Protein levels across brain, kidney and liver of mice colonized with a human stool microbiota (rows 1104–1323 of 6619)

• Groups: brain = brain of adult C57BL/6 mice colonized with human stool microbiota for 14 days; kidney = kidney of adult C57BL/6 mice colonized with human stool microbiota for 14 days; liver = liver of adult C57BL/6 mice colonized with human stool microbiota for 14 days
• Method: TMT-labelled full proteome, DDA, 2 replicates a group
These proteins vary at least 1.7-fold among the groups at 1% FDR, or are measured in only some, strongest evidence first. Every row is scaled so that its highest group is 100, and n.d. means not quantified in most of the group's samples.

gene	name	brain	kidney	liver
Camk1d	Calcium/calmodulin-dependent protein kinase type 1D	100	19	20
Doc2a	Double C2-like domain-containing protein alpha	100	19	25
Gpm6a	Neuronal membrane glycoprotein M6-a	100	19	19
Scn3b	Sodium channel regulatory subunit beta-3	100	13	18
Rbpms	RNA-binding protein with multiple splicing	19	100	96
Akr1b8	Aldose reductase-related protein 2	18	42	100
Cpb1	carboxypeptidase B1 (Tissue)	11	12	100
Gnpnat1	Glucosamine 6-phosphate N-acetyltransferase	15	34	100
Ablim2	Actin-binding LIM protein 2	100	19	20
Alb	Albumin	19	100	77
Ces1	Liver carboxylesterase 1	18	28	100
H2-Q10	H-2 class I histocompatibility antigen, Q10 alpha chain	18	55	100
Itgb6	Integrin beta-6	19	100	29
Traf3	TNF receptor-associated factor 3	100	19	28
Epb41l3	Band 4.1-like protein 3	100	35	17
Homer3	Homer protein homolog 3	100	19	19
Atp6v1c1	V-type proton ATPase subunit C 1	100	55	19
Atp2b3	Calcium-transporting ATPase	100	19	18
Atp1a1	Sodium/potassium-transporting ATPase subunit alpha-1	100	97	19
Vsnl1	Visinin-like protein 1	100	25	19
Slc25a20	Mitochondrial carnitine/acylcarnitine carrier protein	20	50	100
Slc52a3	Solute carrier family 52, riboflavin transporter, member 3	19	100	25
Glrb	Glycine receptor subunit beta	100	16	43
Nrxn3	Neurexin-3	100	20	25
Atp6v1d	V-type proton ATPase subunit D	100	78	20
Atg4a	Cysteine protease ATG4A	20	100	76
Wdr54	WD repeat-containing protein 54	100	23	20
Col14a1	Collagen alpha-1(XIV) chain	20	100	71
Atcay	Caytaxin	100	19	28
Aif1l	Allograft inflammatory factor 1-like	22	100	20
Sncg	Gamma-synuclein	100	31	20
Clec2d	C-type lectin domain family 2 member D	17	25	100
Rasal1	RasGAP-activating-like protein 1	100	22	20
Sts	Steryl-sulfatase	19	18	100
Slc35d2	Nucleotide sugar transporter SLC35D2	20	74	100
Efhd2	EF-hand domain-containing protein D2	100	20	27
Pdpn	Podoplanin	100	44	19
Luzp2	Leucine zipper protein 2	100	20	31
Dok6	Docking protein 6	100	19	32
Hcn4	Potassium/sodium hyperpolarization-activated cyclic nucleotide-gated channel 4	100	20	23
Mug2	Murinoglobulin-2	17	19	100
Ca10	Carbonic anhydrase-related protein 10	100	20	21
Faim2	Protein lifeguard 2	100	16	21
Aldh1b1	Aldehyde dehydrogenase X, mitochondrial	25	20	100
Ugt3a1	UDP-glucuronosyltransferase 3A1	20	100	54
Fabp7	Fatty acid-binding protein, brain	100	20	20
Atp6v1b2	V-type proton ATPase subunit B, brain isoform	100	64	20
Ybx2	Y-box-binding protein 2	20	100	22
Sh3gl3	Endophilin-A3	100	18	43
Lgi2	Leucine-rich repeat LGI family member 2	100	19	20
Galm	Galactose mutarotase	20	80	100
Ifi35	Interferon-induced 35 kDa protein homolog	17	37	100
Palm3	Paralemmin-3	54	100	20
Eif5a2	Eukaryotic translation initiation factor 5A-2	100	20	37
Faxc	Failed axon connections homolog	100	18	19
Clec4f	C-type lectin domain family 4 member F	29	20	100
Hsd3b5	NADPH-dependent 3-keto-steroid reductase Hsd3b5	20	26	100
Dgkg	Diacylglycerol kinase gamma	100	21	17
Slc1a6	Excitatory amino acid transporter 4	100	20	21
Map7d2	MAP7 domain-containing protein 2	100	20	24
Dagla	Diacylglycerol lipase-alpha	100	20	19
Cfap20dc	Protein CFAP20DC	25	16	100
Rgs9	Regulator of G-protein signaling 9	100	20	25
Ptbp2	Polypyrimidine tract-binding protein 2	100	22	20
Susd2	Sushi domain-containing protein 2	20	100	26
Proc	Vitamin K-dependent protein C	17	34	100
Rbm47	RNA-binding protein 47	20	100	84
St3gal5	Lactosylceramide alpha-2,3-sialyltransferase	56	20	100
Mbl1	Mannose-binding protein A	18	35	100
Rbfox2	RNA binding protein fox-1 homolog 2	100	19	22
Abr	Active breakpoint cluster region-related protein	100	24	19
Atp6v0c	V-type proton ATPase 16 kDa proteolipid subunit c	100	35	15
Scd1	Acyl-CoA desaturase 1	15	20	100
Sqor	Sulfide:quinone oxidoreductase, mitochondrial	20	100	63
Slc19a3	Thiamine transporter 2	20	100	21
Camkk1	Calcium/calmodulin-dependent protein kinase kinase 1	100	19	22
Isoc2b	Isochorismatase domain-containing protein 2B	20	100	87
Stmn1	Stathmin	100	20	21
Chgb	Secretogranin-1	100	19	18
Akr1c12	Aldo-keto reductase a	18	25	100
Alg6	Dolichyl pyrophosphate Man9GlcNAc2 alpha-1,3-glucosyltransferase	100	20	29
Pygb	Glycogen phosphorylase, brain form	100	23	20
Rgs19	Regulator of G-protein signaling 19	48	18	100
Aspn	Asporin	20	100	35
Cdhr2	Cadherin-related family member 2	20	100	27
Gm11992	Uncharacterized protein C7orf57 homolog	20	100	43
Cd1d1	Antigen-presenting glycoprotein CD1d1	17	22	100
Atp6v0d1	V-type proton ATPase subunit d 1	100	35	18
Ppp3cb	Serine/threonine-protein phosphatase 2B catalytic subunit beta isoform	100	20	23
Th	Tyrosine 3-monooxygenase	100	20	19
Cfp	Properdin	20	56	100
Acan	Aggrecan core protein	100	19	24
Ttyh3	Protein tweety homolog 3	100	22	20
Espn	Espin	20	100	21
Sfxn2	Sideroflexin-2	20	76	100
Plcb1	1-phosphatidylinositol 4,5-bisphosphate phosphodiesterase beta-1	100	21	20
Bphl	Serine hydrolase BPHL	20	100	69
Prkca	Protein kinase C alpha type	100	24	20
Kl	Klotho	20	100	23
Gstm2	Glutathione S-transferase Mu 2	20	70	100
Apoa5	Apolipoprotein A-V	21	20	100
Hfe	Hereditary hemochromatosis protein homolog	20	30	100
Plxna4	Plexin-A4	100	20	23
Plcb4	1-phosphatidylinositol 4,5-bisphosphate phosphodiesterase	100	23	19
Pcdhac2	Protocadherin alpha C2	100	20	23
Exog	Nuclease EXOG, mitochondrial	100	20	21
Guca2b	Guanylate cyclase activator 2B	20	100	22
Trpv5	Transient receptor potential cation channel subfamily V member 5	20	100	22
Dpep1	Dipeptidase 1	19	100	23
Sec24d	Sec24-related gene family, member D (S. cerevisiae)	20	33	100
Ugt2b37	UDP-glucuronosyltransferase	20	100	25
Cep126	Centrosomal protein of 126 kDa	20	30	100
Sod3	Extracellular superoxide dismutase [Cu-Zn]	20	100	32
Kcnip4	Kv channel-interacting protein 4	100	20	24
Susd3	Sushi domain-containing protein 3	21	100	20
Arhgef33	Rho guanine nucleotide exchange factor 33	100	19	23
Ca11	Carbonic anhydrase-related protein 11	100	20	23
Olfm3	Noelin-3	100	20	24
Rapgef4	Rap guanine nucleotide exchange factor 4	100	20	39
Tmem263	Transmembrane protein 263	100	20	36
Tst	Thiosulfate sulfurtransferase	20	35	100
Grm7	Metabotropic glutamate receptor 7	100	20	20
Ctnnd2	Catenin delta-2	100	20	20
Bche	Cholinesterase	34	20	100
Dpp4	Dipeptidyl peptidase 4	20	56	100
Lin7a	Protein lin-7 homolog A	100	20	33
Pygm	Glycogen phosphorylase, muscle form	100	22	19
Ugt1a6	UDP-glucuronosyltransferase 1A6	20	23	100
Gabra2	Gamma-aminobutyric acid receptor subunit alpha-2	100	19	22
Apbb1	Amyloid beta precursor protein binding family B member 1	100	21	19
Ak5	Adenylate kinase isoenzyme 5	100	21	20
Arhgap30	Rho GTPase-activating protein 30	20	47	100
Cpox	Oxygen-dependent coproporphyrinogen-III oxidase, mitochondrial	20	64	100
Hcn1	Potassium/sodium hyperpolarization-activated cyclic nucleotide-gated channel 1	100	19	21
Camk4	Calcium/calmodulin-dependent protein kinase type IV	100	20	21
Sgk2	Serine/threonine-protein kinase Sgk2	20	100	72
Grin1	Glutamate receptor ionotropic, NMDA 1	100	19	21
Apoc1	Apolipoprotein C-I	19	66	100
Slc7a14	Solute carrier family 7 member 14	100	20	20
Evl	Ena/VASP-like protein	100	20	26
Q8BWG4	Uncharacterized protein KIAA1755 homolog	100	20	25
Gpr37	Prosaposin receptor GPR37	100	19	22
Akap7	A-kinase anchor protein 7 isoform gamma	100	24	19
Syngr1	Synaptogyrin-1	100	21	20
Rab20	Ras-related protein Rab-20	20	100	54
Abcg8	ATP-binding cassette sub-family G member 8	19	24	100
Gabrb3	Gamma-aminobutyric acid receptor subunit beta-3	100	36	20
Pls1	Plastin-1	24	100	20
Cacna2d3	Voltage-dependent calcium channel subunit alpha-2/delta-3	100	20	22
Gc	Vitamin D-binding protein	19	60	100
Unc13a	Protein unc-13 homolog A	100	20	27
Cep128	Centrosomal protein of 128 kDa	100	47	20
Cyp51a1	Lanosterol 14-alpha demethylase	20	85	100
Fah	Fumarylacetoacetase	18	43	100
Kcnj10	ATP-sensitive inward rectifier potassium channel 10	100	31	15
Upb1	Beta-ureidopropionase	19	30	100
Abhd15	Protein ABHD15	21	23	100
Slc44a4	Choline transporter-like protein 4	16	100	19
Plin1	Perilipin-1	29	100	21
Slc1a4	Neutral amino acid transporter A	100	23	20
Cacna2d1	Voltage-dependent calcium channel subunit alpha-2/delta-1	100	19	22
Cacnb1	Voltage-dependent L-type calcium channel subunit beta-1	100	21	25
Gprasp1	G-protein coupled receptor-associated sorting protein 1	100	21	20
Mras	Ras-related protein M-Ras	100	31	19
Rgs7	Regulator of G-protein signaling 7	100	21	22
Slc1a5	Neutral amino acid transporter B(0)	21	100	21
Grm5	Metabotropic glutamate receptor 5	100	19	26
Dhdh	Trans-1,2-dihydrobenzene-1,2-diol dehydrogenase	20	20	100
Gpc1	Glypican-1	100	30	18
S100a5	Protein S100-A5	100	14	22
Ppm1e	Protein phosphatase 1E	100	22	19
Cpq	Carboxypeptidase Q	20	100	95
Cyp4f14	Leukotriene-B4 omega-hydroxylase 3	20	19	100
Srcin1	SRC kinase signaling inhibitor 1	100	20	21
Sdc3	Syndecan-3	100	19	19
Paqr5	Membrane progestin receptor gamma	21	100	22
Fam81a	Protein FAM81A	100	21	30
Tmem132b	Transmembrane protein 132B	100	20	23
Rps27l	Small ribosomal subunit protein eS27-like	20	50	100
Madd	MAP kinase-activating death domain protein	100	20	23
Rab32	Ras-related protein Rab-32	20	53	100
Col6a2	Collagen alpha-2(VI) chain	21	100	59
Orai2	Protein orai-2	100	21	19
Cndp1	Beta-Ala-His dipeptidase	18	100	36
Cit	Citron Rho-interacting kinase	100	20	23
Stard4	StAR-related lipid transfer protein 4	20	39	100
Lgmn	Legumain	21	100	64
Cadps2	Calcium-dependent secretion activator 2	100	21	30
Slc39a5	Zinc transporter ZIP5	13	100	33
Slc4a10	Sodium-driven chloride bicarbonate exchanger	100	20	22
Sfxn3	Sideroflexin-3	100	28	21
Apob	Apolipoprotein B-100	19	31	100
Homer1	Homer protein homolog 1	100	21	29
Slc2a1	Solute carrier family 2, facilitated glucose transporter member 1	100	29	17
Rap2a	Ras-related protein Rap-2a	100	21	23
Kmt2c	Histone-lysine N-methyltransferase 2C	100	22	19
Iah1	Isoamyl acetate-hydrolyzing esterase 1 homolog	21	100	85
Slc13a2	Solute carrier family 13 member 2	21	100	25
Dhcr24	Delta(24)-sterol reductase	21	34	100
Nat2	Arylamine N-acetyltransferase 2	19	73	100
Fbxo40	F-box only protein 40	21	100	23
Fbxo41	F-box only protein 41	100	21	25
Mthfd1	C-1-tetrahydrofolate synthase, cytoplasmic	21	58	100
Slc25a21	Mitochondrial 2-oxodicarboxylate carrier	21	100	72
Angptl3	Angiopoietin-related protein 3	21	23	100
Rtn1	Reticulon-1	100	21	43
Ywhag	14-3-3 protein gamma	100	22	21
Tmlhe	Trimethyllysine dioxygenase, mitochondrial	21	100	50
Hpcal1	Hippocalcin-like protein 1	100	32	21
Col4a4	Collagen alpha-4(IV) chain	29	100	19
Setd7	Histone-lysine N-methyltransferase SETD7	100	21	19
Rgs7bp	Regulator of G-protein signaling 7-binding protein	100	21	29
Ywhaz	14-3-3 protein zeta/delta	100	39	21
Arl6	ADP-ribosylation factor-like protein 6	98	100	21
Necab2	N-terminal EF-hand calcium-binding protein 2	100	21	27
Fbxl16	F-box/LRR-repeat protein 16	100	20	19
Scai	Protein SCAI	100	20	22
Galnt11	Polypeptide N-acetylgalactosaminyltransferase 11	30	100	21
Slc29a2	Equilibrative nucleoside transporter 2	100	29	13
Fermt1	Fermitin family homolog 1	21	100	26